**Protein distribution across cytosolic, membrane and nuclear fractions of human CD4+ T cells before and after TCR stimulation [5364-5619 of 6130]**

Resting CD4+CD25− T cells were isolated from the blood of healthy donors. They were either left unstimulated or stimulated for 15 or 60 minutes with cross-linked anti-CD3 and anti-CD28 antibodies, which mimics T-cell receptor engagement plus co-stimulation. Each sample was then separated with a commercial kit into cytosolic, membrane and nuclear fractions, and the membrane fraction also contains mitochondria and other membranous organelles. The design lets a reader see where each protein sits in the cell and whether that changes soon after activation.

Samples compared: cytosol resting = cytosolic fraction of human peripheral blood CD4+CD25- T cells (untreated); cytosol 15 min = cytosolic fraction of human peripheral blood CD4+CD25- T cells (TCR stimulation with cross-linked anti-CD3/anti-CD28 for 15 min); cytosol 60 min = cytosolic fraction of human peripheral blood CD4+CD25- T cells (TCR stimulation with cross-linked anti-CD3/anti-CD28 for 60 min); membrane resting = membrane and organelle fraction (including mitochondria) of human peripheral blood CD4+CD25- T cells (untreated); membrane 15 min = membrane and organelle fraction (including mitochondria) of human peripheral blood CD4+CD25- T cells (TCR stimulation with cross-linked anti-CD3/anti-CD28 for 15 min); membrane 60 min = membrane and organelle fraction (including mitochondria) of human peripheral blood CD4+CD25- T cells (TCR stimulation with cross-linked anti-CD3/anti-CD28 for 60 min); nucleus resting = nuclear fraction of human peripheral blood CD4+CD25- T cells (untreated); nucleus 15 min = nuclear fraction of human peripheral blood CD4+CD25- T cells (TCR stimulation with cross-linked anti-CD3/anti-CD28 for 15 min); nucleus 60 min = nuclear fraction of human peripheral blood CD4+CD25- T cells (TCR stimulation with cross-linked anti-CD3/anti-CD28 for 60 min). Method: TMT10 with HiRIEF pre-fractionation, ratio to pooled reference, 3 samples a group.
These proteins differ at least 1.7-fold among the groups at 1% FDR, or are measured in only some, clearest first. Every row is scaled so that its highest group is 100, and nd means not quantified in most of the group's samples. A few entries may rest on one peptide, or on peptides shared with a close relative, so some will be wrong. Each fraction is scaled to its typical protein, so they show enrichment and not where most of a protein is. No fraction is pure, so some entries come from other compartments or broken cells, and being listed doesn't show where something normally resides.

gene_name	protein_id	description	cytosol resting	cytosol 15 min	cytosol 60 min	membrane resting	membrane 15 min	membrane 60 min	nucleus resting	nucleus 15 min	nucleus 60 min
TATDN2	Q93075	3'-5' RNA nuclease TATDN2	50	45	47	52	53	56	83	69	100
SRP68	Q9UHB9	Signal recognition particle subunit SRP68	78	80	80	96	91	100	51	51	52
CIC	ENSP00000459719.1	capicua transcriptional repressor	39	42	43	48	52	57	83	81	100
ITK	Q08881	Tyrosine-protein kinase ITK/TSK	97	100	92	49	49	45	53	46	58
NDE1	Q9NXR1	Nuclear distribution protein nudE homolog 1	92	96	100	78	79	78	53	50	63
P2RY10	O00398	Putative P2Y purinoceptor 10	47	47	47	96	92	100	48	56	49
ARL1	P40616	ADP-ribosylation factor-like protein 1	91	98	92	92	96	100	45	43	47
ERI3	O43414	ERI1 exoribonuclease 3	92	95	100	40	39	39	45	35	58
CTSL	P07711	Procathepsin L	95	100	89	64	55	58	43	51	65
EMC10	Q5UCC4	ER membrane protein complex subunit 10	20	21	24	85	82	100	56	54	39
C3orf38	Q5JPI3	Uncharacterized protein C3orf38	67	64	66	51	52	51	100	84	99
TRBV18	A0A087X0M5	T cell receptor beta variable 18	45	49	47	98	91	100	62	61	68
MCAT	Q8IVS2	Malonyl-CoA-acyl carrier protein transacylase, mitochondrial	49	37	40	90	86	100	71	77	71
NDUFC1	O43677	NADH dehydrogenase [ubiquinone] 1 subunit C1, mitochondrial	35	30	34	93	83	100	36	40	50
SLC25A13	Q9UJS0	Electrogenic aspartate/glutamate antiporter SLC25A13, mitochondrial	32	37	30	93	96	100	52	52	56
PSMB9	P28065	Proteasome subunit beta type-9	97	100	97	55	55	52	46	41	44
CLSTN3	Q9BQT9	Calsyntenin-3	32	34	31	93	100	95	70	52	58
GIGYF1	O75420	GRB10-interacting GYF protein 1	94	100	100	73	65	66	43	45	52
NCDN	Q9UBB6	Neurochondrin	91	88	100	41	41	39	54	48	74
SERPINH1	P50454	Serpin H1	45	41	43	95	93	100	44	44	44
BUB3	O43684	Mitotic checkpoint protein BUB3	45	48	50	79	73	84	88	88	100
SIRT5	Q9NXA8	NAD-dependent protein deacylase sirtuin-5, mitochondrial	66	69	70	100	93	100	52	53	44
ANP32E	Q9BTT0	Acidic leucine-rich nuclear phosphoprotein 32 family member E	47	39	43	27	37	31	80	45	100
NOB1	Q9ULX3	RNA-binding protein NOB1	94	85	100	61	58	57	47	54	63
NAPB	Q9H115	Beta-soluble NSF attachment protein	100	88	95	73	94	95	40	41	28
RRN3	Q9NYV6	RNA polymerase I-specific transcription initiation factor RRN3	95	98	100	24	25	21	34	34	38
MPRIP	ENSP00000317786.6	myosin phosphatase Rho interacting protein	83	80	76	42	46	43	78	61	100
ANKIB1	Q9P2G1	Ankyrin repeat and IBR domain-containing protein 1	92	96	100	80	77	79	53	60	58
CORO1B	Q9BR76	Coronin-1B	94	90	100	52	48	46	80	80	100
TRIM28	Q13263	Transcription intermediary factor 1-beta	54	54	57	82	82	86	100	97	100
PPIA	P62937	Peptidyl-prolyl cis-trans isomerase A	100	89	94	27	26	20	27	26	24
SLC25A16	P16260	Solute carrier family 25 member 16	32	33	38	97	83	100	50	45	44
IL6ST	P40189	Interleukin-6 receptor subunit beta	50	51	54	92	91	100	60	60	59
FUCA1	P04066	Tissue alpha-L-fucosidase	97	100	89	59	59	60	33	38	68
SVIP	Q8NHG7	Small VCP/p97-interacting protein	44	39	43	100	93	97	78	72	67
ANKHD1	ENSP00000394489.1	ankyrin repeat and KH domain containing 1	95	91	100	70	70	65	36	38	52
RNF170	Q96K19	E3 ubiquitin-protein ligase RNF170	23	23	22	91	96	100	45	32	32
RBX1	P62877	E3 ubiquitin-protein ligase RBX1	96	100	97	48	45	44	48	44	52
SSRP1	Q08945	FACT complex subunit SSRP1	52	50	53	77	78	81	100	83	97
AP3S2	P59780	AP-3 complex subunit sigma-2	89	100	88	50	44	47	34	37	38
VAMP2	ENSP00000467399.1	vesicle associated membrane protein 2	33	36	32	89	100	98	38	47	36
DCAF16	Q9NXF7	DDB1- and CUL4-associated factor 16	88	82	100	48	44	53	45	44	43
STAU1	ENSP00000360857.1	staufen double-stranded RNA binding protein 1	100	98	97	52	52	52	75	69	91
CIRBP	Q14011	Cold-inducible RNA-binding protein	47	52	43	46	48	51	94	100	97
PTPN13	Q12923	Tyrosine-protein phosphatase non-receptor type 13	48	50	45	33	40	37	48	51	100
PAOX	Q6QHF9	Peroxisomal N(1)-acetyl-spermine/spermidine oxidase	93	96	100	84	68	71	19	39	35
SEPHS2	Q99611	Selenide, water dikinase 2	89	100	88	54	49	48	46	45	55
SNAP29	O95721	Synaptosomal-associated protein 29	73	76	70	96	91	100	49	49	52
GNAS	P63092	Guanine nucleotide-binding protein G(s) subunit alpha isoforms short	53	68	54	100	99	100	48	50	36
ERF	P50548	ETS domain-containing transcription factor ERF	45	44	51	64	66	65	97	99	100
ZFPL1	O95159	Zinc finger protein-like 1	22	29	27	98	80	100	37	43	30
SUPT16H	Q9Y5B9	FACT complex subunit SPT16	53	50	53	77	78	83	100	85	94
SSNA1	O43805	Microtubule nucleation factor SSNA1	100	97	98	45	44	41	34	48	61
PNKP	Q96T60	Bifunctional polynucleotide phosphatase/kinase	43	46	44	72	62	73	94	100	100
BOD1	Q96IK1	Biorientation of chromosomes in cell division protein 1	47	48	49	92	98	100	87	86	83
FAM204A	ENSP00000432701.1	family with sequence similarity 204 member A	43	41	45	54	53	55	86	78	100
ACVR1	Q04771	Activin receptor type-1	40	40	41	91	89	100	43	51	32
GGA2	Q9UJY4	ADP-ribosylation factor-binding protein GGA2	100	91	93	49	49	41	42	39	46
EXOSC4	Q9NPD3	Exosome complex component RRP41	46	48	51	70	69	73	91	92	100
LYPLAL1	Q5VWZ2	Lysophospholipase-like protein 1	94	89	97	97	93	100	53	48	42
POTEI	P0CG38	POTE ankyrin domain family member I	100	98	94	25	25	20	25	26	39
NTPCR	Q9BSD7	Cancer-related nucleoside-triphosphatase	100	92	100	61	60	58	56	46	59
STEEP1	Q9H5V9	STING ER exit protein	38	38	41	54	51	52	100	74	90
NUBPL	Q8TB37	Iron-sulfur cluster transfer protein NUBPL	44	53	28	88	84	100	74	77	54
HIVEP3	Q5T1R4	Transcription factor HIVEP3	44	40	41	50	51	54	89	74	100
SERINC3	Q13530	Serine incorporator 3	28	27	27	91	87	100	48	46	36
EIF1B	O60739	Eukaryotic translation initiation factor 1b	90	100	86	56	56	53	50	42	58
FABP5	Q01469	Fatty acid-binding protein 5	88	100	92	26	25	21	26	27	37
PLXND1	Q9Y4D7	Plexin-D1	50	47	45	94	90	100	64	71	72
CCDC9	Q9Y3X0	Coiled-coil domain-containing protein 9	94	100	98	50	53	51	75	71	90
CUTC	Q9NTM9	Copper homeostasis protein cutC homolog	95	100	98	82	81	82	52	52	58
USP34	Q70CQ2	Ubiquitin carboxyl-terminal hydrolase 34	87	81	83	95	100	99	62	54	54
SRP14	P37108	Signal recognition particle 14 kDa protein	52	54	50	57	53	56	88	73	100
MS4A1	ENSP00000433519.1	membrane spanning 4-domains A1	47	47	45	100	99	96	56	59	64
DOCK10	Q96BY6	Dedicator of cytokinesis protein 10	48	51	49	74	69	80	90	76	100
BCL7C	Q8WUZ0	B-cell CLL/lymphoma 7 protein family member C	44	45	45	46	49	44	81	87	100
RPL35A	P18077	Large ribosomal subunit protein eL33	89	92	100	50	49	49	64	55	58
TNRC6B	Q9UPQ9	Trinucleotide repeat-containing gene 6B protein	95	86	100	82	74	81	55	55	48
STARD3	Q14849	StAR-related lipid transfer protein 3	47	42	45	98	96	100	50	52	42
FLNC	Q14315	Filamin-C	100	94	97	42	46	42	50	44	59
FLI1	Q01543	Friend leukemia integration 1 transcription factor	48	44	49	89	81	100	94	88	85
ZNF609	O15014	Zinc finger protein 609	49	46	44	78	69	83	95	87	100
LYST	Q99698	Lysosomal-trafficking regulator	100	98	98	64	59	65	46	43	50
TBC1D10B	Q4KMP7	TBC1 domain family member 10B	100	88	88	78	82	94	47	50	41
PLXNA1	Q9UIW2	Plexin-A1	51	58	51	94	92	100	61	58	55
CORO7	P57737	Coronin-7	70	100	88	33	33	34	33	30	30
MGMT	ENSP00000302111.7	O-6-methylguanine-DNA methyltransferase	99	100	98	75	72	74	53	52	53
SENP6	Q9GZR1	Sentrin-specific protease 6	53	50	51	91	92	100	89	87	91
GPR15	P49685	G-protein coupled receptor 15	49	44	48	86	91	100	57	50	41
FAM91A1	Q658Y4	Protein FAM91A1	87	91	100	62	63	59	49	43	44
THAP7	Q9BT49	THAP domain-containing protein 7	30	37	41	25	52	47	100	61	97
TLE4	Q04727	Transducin-like enhancer protein 4	90	92	93	98	97	100	52	59	46
TSPYL1	Q9H0U9	Testis-specific Y-encoded-like protein 1	47	48	46	54	57	59	97	83	100
METAP1	P53582	Methionine aminopeptidase 1	99	100	96	54	52	52	56	56	68
NT5E	P21589	5'-nucleotidase	43	43	43	97	100	94	52	52	47
ARFGAP2	ENSP00000434809.1	ADP ribosylation factor GTPase activating protein 2	76	70	77	50	51	46	75	71	100
TRIM33	Q9UPN9	E3 ubiquitin-protein ligase TRIM33	52	52	52	73	76	78	88	86	100
CYFIP1	Q7L576	Cytoplasmic FMR1-interacting protein 1	92	98	100	45	47	43	40	45	54
HYI	Q5T013	Putative hydroxypyruvate isomerase	94	95	100	51	43	46	46	39	53
SESN3	P58005	Sestrin-3	93	99	100	43	43	40	56	54	57
RAB5B	P61020	Ras-related protein Rab-5B	67	69	71	92	89	100	48	51	57
CABIN1	Q9Y6J0	Calcineurin-binding protein cabin-1	50	44	51	47	44	44	79	76	100
PHGDH	ENSP00000358417.4	phosphoglycerate dehydrogenase	97	100	82	34	34	34	50	48	70
IDE	P14735	Insulin-degrading enzyme	96	100	92	72	69	72	47	45	63
ATG4C	Q96DT6	Cysteine protease ATG4C	91	100	88	46	35	36	39	46	45
MRE11	P49959	Double-strand break repair protein MRE11	51	49	49	81	83	88	93	99	100
ARFGAP2	Q8N6H7	ADP-ribosylation factor GTPase-activating protein 2	100	97	97	67	65	64	44	41	58
ZYG11B	Q9C0D3	Protein zyg-11 homolog B	95	100	98	51	55	50	52	60	68
RPP38	P78345	Ribonuclease P protein subunit p38	43	47	46	62	59	63	91	93	100
TMEM256-PLSCR3	ENSP00000461843.1	TMEM256-PLSCR3 readthrough (NMD candidate)	30	30	34	100	87	98	48	49	35
HLA-A	P04439	HLA class I histocompatibility antigen, A alpha chain	37	34	31	86	100	97	59	82	59
REPS1	Q96D71	RalBP1-associated Eps domain-containing protein 1	74	80	79	100	90	89	60	54	60
ARL14EP	Q8N8R7	ARL14 effector protein	53	54	51	49	47	54	85	95	100
NFATC2IP	Q8NCF5	NFATC2-interacting protein	91	100	93	99	86	96	46	57	53
ENSP00000458866.1	ENSP00000458866.1		100	87	93	52	54	49	39	37	47
GPCPD1	Q9NPB8	Glycerophosphocholine phosphodiesterase GPCPD1	88	100	89	34	33	42	58	55	59
RFC4	P35249	Replication factor C subunit 4	49	47	49	75	74	79	92	100	93
METTL25	Q8N6Q8	Probable methyltransferase-like protein 25	99	94	100	38	50	36	42	43	38
STXBP5	Q5T5C0	Syntaxin-binding protein 5	91	100	96	75	72	75	51	52	60
SNX29	Q8TEQ0	Sorting nexin-29	94	97	100	88	87	90	58	61	53
TRIM26	Q12899	Tripartite motif-containing protein 26	99	100	96	55	50	53	55	55	54
UBASH3A	P57075	Ubiquitin-associated and SH3 domain-containing protein A	100	80	90	82	97	93	55	60	60
HLCS	P50747	Biotin--protein ligase	92	93	100	52	53	51	51	49	63
ENSP00000451898.1	ENSP00000451898.1		100	93	97	64	66	66	44	43	56
DHRS13	Q6UX07	Dehydrogenase/reductase SDR family member 13	33	41	36	80	85	100	58	60	55
FIG4	Q92562	Polyphosphoinositide phosphatase	97	100	95	43	42	37	50	52	46
NFATC2	Q13469	Nuclear factor of activated T-cells, cytoplasmic 2	100	97	87	35	35	36	43	50	86
ITGB3	ENSP00000461626.1	integrin subunit beta 3	44	41	34	82	89	100	55	61	61
HDAC10	ENSP00000397542.1	histone deacetylase 10	77	83	100	35	40	35	23	25	50
DCAF1	Q9Y4B6	DDB1- and CUL4-associated factor 1	56	51	54	94	96	100	70	66	67
TFEB	P19484	Transcription factor EB	48	45	41	28	24	24	64	90	100
UBL7	Q96S82	Ubiquitin-like protein 7	89	100	94	50	48	42	47	38	56
PDE4D	Q08499	3',5'-cyclic-AMP phosphodiesterase 4D	94	100	91	41	42	37	70	38	78
CARD19	Q96LW7	Caspase recruitment domain-containing protein 19	48	46	49	91	79	100	59	57	50
HLA-B	P01889	HLA class I histocompatibility antigen, B alpha chain	39	39	41	100	94	96	66	68	65
CARMIL2	Q6F5E8	Capping protein, Arp2/3 and myosin-I linker protein 2	100	91	92	56	67	67	54	53	72
IP6K1	Q92551	Inositol hexakisphosphate kinase 1	66	74	69	100	91	90	40	50	44
SHOC2	Q9UQ13	Leucine-rich repeat protein SHOC-2	97	100	94	92	93	100	53	55	47
BACH1	O14867	Transcription regulator protein BACH1	55	60	65	35	31	30	71	70	100
SUMO3	P55854	Small ubiquitin-related modifier 3	49	48	48	47	48	52	100	97	97
GTF2F1	P35269	General transcription factor IIF subunit 1	74	72	75	93	98	100	56	54	52
CDKN2AIPNL	Q96HQ2	CDKN2AIP N-terminal-like protein	41	41	46	95	89	100	66	83	82
SCPEP1	Q9HB40	Retinoid-inducible serine carboxypeptidase	100	94	91	50	47	56	43	44	68
CDK11A	Q9UQ88	Cyclin-dependent kinase 11A	40	42	53	100	86	96	51	49	44
WDTC1	Q8N5D0	WD and tetratricopeptide repeats protein 1	86	88	100	51	51	52	68	64	85
AUP1	Q9Y679	Lipid droplet-regulating VLDL assembly factor AUP1	32	42	48	88	89	100	54	60	77
ITGB6	P18564	Integrin beta-6	44	46	45	100	85	98	48	54	53
ZC3H12D	A2A288	Probable ribonuclease ZC3H12D	91	100	81	79	71	67	52	54	51
RNGTT	O60942	mRNA-capping enzyme	100	100	100	93	92	96	59	57	55
GPD1L	Q8N335	Glycerol-3-phosphate dehydrogenase 1-like protein	82	82	82	95	90	100	56	56	55
RAB22A	Q9UL26	Ras-related protein Rab-22A	97	93	95	96	91	100	48	51	43
DGKQ	ENSP00000425862.1	diacylglycerol kinase theta	88	88	85	41	44	36	55	46	100
FAM169A	ENSP00000424578.1	family with sequence similarity 169 member A	47	47	51	96	93	100	73	71	65
BST2	Q10589	Bone marrow stromal antigen 2	44	36	39	88	84	100	69	67	60
ZNF460	Q14592	Zinc finger protein 460	27	21	27	25	27	31	72	59	100
MARF1	Q9Y4F3	Meiosis regulator and mRNA stability factor 1	99	94	100	57	58	57	66	66	89
ERCC5	ENSP00000347978.4	ERCC excision repair 5, endonuclease	56	57	61	95	93	100	59	58	57
CMPK2	Q5EBM0	UMP-CMP kinase 2, mitochondrial	79	77	73	99	94	100	48	54	51
JOSD1	ENSP00000393131.1	Josephin domain containing 1	22	21	22	41	40	42	100	48	63
UBE2Q2	Q8WVN8	Ubiquitin-conjugating enzyme E2 Q2	97	98	100	32	30	27	53	42	71
CCNL2	Q96S94	Cyclin-L2	47	52	44	94	92	100	64	61	52
IMPDH2	ENSP00000393525.1	IMP (inosine 5'-monophosphate) dehydrogenase 2	98	100	99	52	55	56	76	73	77
NUDT9	Q9BW91	ADP-ribose pyrophosphatase, mitochondrial	90	93	100	63	64	68	55	38	35
RECQL	P46063	ATP-dependent DNA helicase Q1	53	52	55	86	80	93	87	90	100
NEK1	Q96PY6	Serine/threonine-protein kinase Nek1	95	100	94	45	44	43	54	46	56
SSU72	Q9NP77	RNA polymerase II subunit A C-terminal domain phosphatase SSU72	100	93	100	83	77	83	52	52	54
APOD	P05090	Apolipoprotein D	35	32	31	85	96	100	39	47	36
ZRANB2	O95218	Zinc finger Ran-binding domain-containing protein 2	54	54	64	100	95	97	61	57	54
MRS2	Q9HD23	Magnesium transporter MRS2 homolog, mitochondrial	39	39	38	91	96	100	49	48	44
RABL2B	Q9UNT1	Rab-like protein 2B	95	98	100	47	48	53	41	38	56
RXRA	P19793	Retinoic acid receptor RXR-alpha	43	46	45	59	62	66	85	64	100
LIN9	Q5TKA1	Protein lin-9 homolog	45	47	50	67	62	60	90	86	100
GNAI2	P04899	Guanine nucleotide-binding protein G(i) subunit alpha-2	56	55	54	98	96	100	55	56	56
REPIN1	Q9BWE0	DNA-binding protein REPIN1	96	100	93	75	76	88	48	57	63
NPRL3	ENSP00000382834.4	NPR3 like, GATOR1 complex subunit	78	79	78	52	55	48	84	68	100
RER1	O15258	Protein RER1	41	45	46	97	93	100	68	60	56
WDFY2	Q96P53	WD repeat and FYVE domain-containing protein 2	64	66	66	94	95	100	51	42	66
CLIP2	Q9UDT6	CAP-Gly domain-containing linker protein 2	100	92	99	45	49	47	64	55	56
HOMEZ	Q8IX15	Homeobox and leucine zipper protein Homez	30	37	31	33	29	33	71	80	100
MSI2	Q96DH6	RNA-binding protein Musashi homolog 2	49	51	50	61	59	71	90	85	100
SRRT	Q9BXP5	Serrate RNA effector molecule homolog	38	38	37	58	59	67	71	100	98
KHK	P50053	Ketohexokinase	100	86	84	40	39	40	28	34	50
SCAMP2	O15127	Secretory carrier-associated membrane protein 2	33	37	33	84	95	100	47	52	53
ULK1	O75385	Serine/threonine-protein kinase ULK1	100	92	89	53	42	47	45	50	50
MAPKAP1	Q9BPZ7	Target of rapamycin complex 2 subunit MAPKAP1	85	82	100	48	49	41	38	38	63
SIRT1	Q96EB6	NAD-dependent protein deacetylase sirtuin-1	90	86	88	86	90	100	55	53	53
BRAT1	Q6PJG6	Integrator complex assembly factor BRAT1	100	95	95	55	55	55	31	44	48
CHN2	P52757	Beta-chimaerin	99	90	100	56	49	48	41	41	55
DNAJB14	Q8TBM8	DnaJ homolog subfamily B member 14	54	50	48	84	95	100	61	65	70
EXOSC1	ENSP00000359921.5	exosome component 1	50	51	59	79	84	86	100	86	90
ALKBH3	Q96Q83	Alpha-ketoglutarate-dependent dioxygenase alkB homolog 3	100	98	97	50	52	51	50	47	54
FCN1	O00602	Ficolin-1	45	36	40	98	90	100	41	50	48
PCMTD1	Q96MG8	Protein-L-isoaspartate O-methyltransferase domain-containing protein 1	96	86	100	62	59	62	53	49	44
TRIM38	O00635	E3 ubiquitin-protein ligase TRIM38	50	49	50	91	89	100	70	70	68
CD200R1	Q8TD46	Cell surface glycoprotein CD200 receptor 1	47	47	50	99	88	100	55	70	66
RAP2A	P10114	Ras-related protein Rap-2a	42	40	42	78	82	100	51	51	61
ATM	Q13315	Serine-protein kinase ATM	56	53	55	94	91	100	76	69	71
ZNF324	ENSP00000471778.1	zinc finger protein 324	45	45	41	58	68	62	100	82	94
CASK	ENSP00000400526.2	calcium/calmodulin dependent serine protein kinase	93	100	93	65	65	64	51	42	72
DCXR	ENSP00000462272.1	dicarbonyl/L-xylulose reductase	63	68	66	100	95	100	54	56	45
RNASE3	P12724	Eosinophil cationic protein	40	44	40	34	30	32	69	55	100
RPL37	P61927	Large ribosomal subunit protein eL37	85	98	100	50	44	43	55	48	70
ELL2	O00472	RNA polymerase II elongation factor ELL2	21	18	15	32	27	31	73	57	100
BBC3	Q9BXH1	Bcl-2-binding component 3, isoforms 1/2	40	45	42	100	92	90	52	43	41
MAP4	ENSP00000407602.2	microtubule associated protein 4	100	84	91	39	43	33	65	49	75
PYGO2	Q9BRQ0	Pygopus homolog 2	75	83	81	99	89	100	46	53	54
SNX15	Q9NRS6	Sorting nexin-15	88	93	100	47	53	43	48	35	45
TMCC1	O94876	Transmembrane and coiled-coil domains protein 1	31	38	32	89	86	100	48	59	42
BUD23	O43709	18S rRNA (guanine-N(7))-methyltransferase	43	48	44	57	57	63	68	74	100
PRMT2	P55345	Protein arginine N-methyltransferase 2	95	100	99	51	50	49	52	42	89
SCFD1	Q8WVM8	Sec1 family domain-containing protein 1	50	54	52	92	87	100	50	57	51
EAF1	Q96JC9	ELL-associated factor 1	47	48	46	53	44	52	83	91	100
PHAX	Q9H814	Phosphorylated adapter RNA export protein	100	94	100	84	84	90	61	52	57
ZFPM1	Q8IX07	Zinc finger protein ZFPM1	37	39	35	34	43	41	56	46	100
UFC1	Q9Y3C8	Ubiquitin-fold modifier-conjugating enzyme 1	99	99	100	71	68	65	52	43	42
MLLT6	P55198	Protein AF-17	54	49	48	60	63	61	94	100	97
PURB	Q96QR8	Transcriptional regulator protein Pur-beta	96	98	100	60	55	58	70	59	76
CNN3	Q15417	Calponin-3	94	100	78	23	30	26	29	29	48
MTSS1	O43312	Protein MTSS 1	94	100	95	47	47	47	45	49	59
SFN	P31947	14-3-3 protein sigma	96	93	100	34	35	28	33	29	31
PFKFB2	O60825	6-phosphofructo-2-kinase/fructose-2,6-bisphosphatase 2	95	97	100	41	36	40	35	33	39
SLC16A1	P53985	Monocarboxylate transporter 1	39	39	41	86	89	100	46	49	38
PDE12	ENSP00000420626.1	phosphodiesterase 12	94	90	100	76	71	79	51	49	48
WDR82	Q6UXN9	WD repeat-containing protein 82	68	67	71	55	51	54	80	79	100
UCKL1	Q9NWZ5	Uridine-cytidine kinase-like 1	96	100	97	82	84	83	55	58	62
CNPY2	Q9Y2B0	Protein canopy homolog 2	40	33	34	84	100	82	49	35	64
TP53BP2	Q13625	Apoptosis-stimulating of p53 protein 2	100	99	97	39	33	29	52	40	62
FLYWCH2	Q96CP2	FLYWCH family member 2	100	99	95	75	74	80	62	50	56
CAMSAP2	Q08AD1	Calmodulin-regulated spectrin-associated protein 2	100	99	95	43	44	46	42	44	62
NDUFB1	O75438	NADH dehydrogenase [ubiquinone] 1 beta subcomplex subunit 1	34	34	35	83	89	100	37	43	53
ZNF598	ENSP00000455308.1	zinc finger protein 598	82	80	75	49	51	48	89	75	100
MT-ND4	P03905	NADH-ubiquinone oxidoreductase chain 4	29	29	24	100	79	89	87	74	75
RNLS	ENSP00000387577.2	renalase, FAD dependent amine oxidase	64	66	68	94	100	90	48	43	51
SLC25A35	Q3KQZ1	Solute carrier family 25 member 35	31	27	27	88	95	100	49	47	24
FAM241B	Q96D05	Protein FAM241B	59	57	48	84	93	100	53	48	43
AAGAB	Q6PD74	Alpha- and gamma-adaptin-binding protein p34	99	100	85	31	45	30	37	40	62
LAIR1	Q6GTX8	Leukocyte-associated immunoglobulin-like receptor 1	47	43	53	100	80	86	63	67	49
C1orf52	Q8N6N3	UPF0690 protein C1orf52	96	100	98	73	78	73	51	53	55
MED15	Q96RN5	Mediator of RNA polymerase II transcription subunit 15	43	44	38	53	52	52	77	69	100
PLP2	Q04941	Proteolipid protein 2	45	43	44	91	90	100	64	64	58
ATL1	Q8WXF7	Atlastin-1	28	33	29	100	90	90	48	69	32
RAD17	O75943	Cell cycle checkpoint protein RAD17	71	71	67	93	85	100	56	61	52
NUCB1	Q02818	Nucleobindin-1	37	33	34	95	97	100	39	41	34
CFH	P08603	Complement factor H	59	55	41	45	41	37	91	64	100
EEIG1	Q5T9C2	Early estrogen-induced gene 1 protein	97	94	100	56	54	51	67	70	92
DCP1A	Q9NPI6	mRNA-decapping enzyme 1A	65	68	66	45	44	44	87	76	100
JAK3	P52333	Tyrosine-protein kinase JAK3	56	48	50	77	73	83	85	74	100
PI4KA	P42356	Phosphatidylinositol 4-kinase alpha	58	54	54	96	94	100	84	66	82
ZNF48	Q96MX3	Zinc finger protein 48	42	67	26	43	47	49	100	91	98
HECA	Q9UBI9	Headcase protein homolog	91	99	100	56	55	56	57	56	75
AZGP1	P25311	Zinc-alpha-2-glycoprotein	39	35	29	44	40	37	63	63	100
HLA-DPA1	P20036	HLA class II histocompatibility antigen, DP alpha 1 chain	50	58	59	100	93	96	55	55	47
SDF4	ENSP00000353094.6	stromal cell derived factor 4	34	33	34	100	99	98	60	61	80
FRA10AC1	Q70Z53	Protein FRA10AC1	65	62	64	48	49	49	70	72	100
AGAP3	ENSP00000480655.1	ArfGAP with GTPase domain, ankyrin repeat and PH domain 3	93	91	97	47	57	53	76	76	100
PICALM	Q13492	Phosphatidylinositol-binding clathrin assembly protein	91	97	100	65	62	67	56	50	57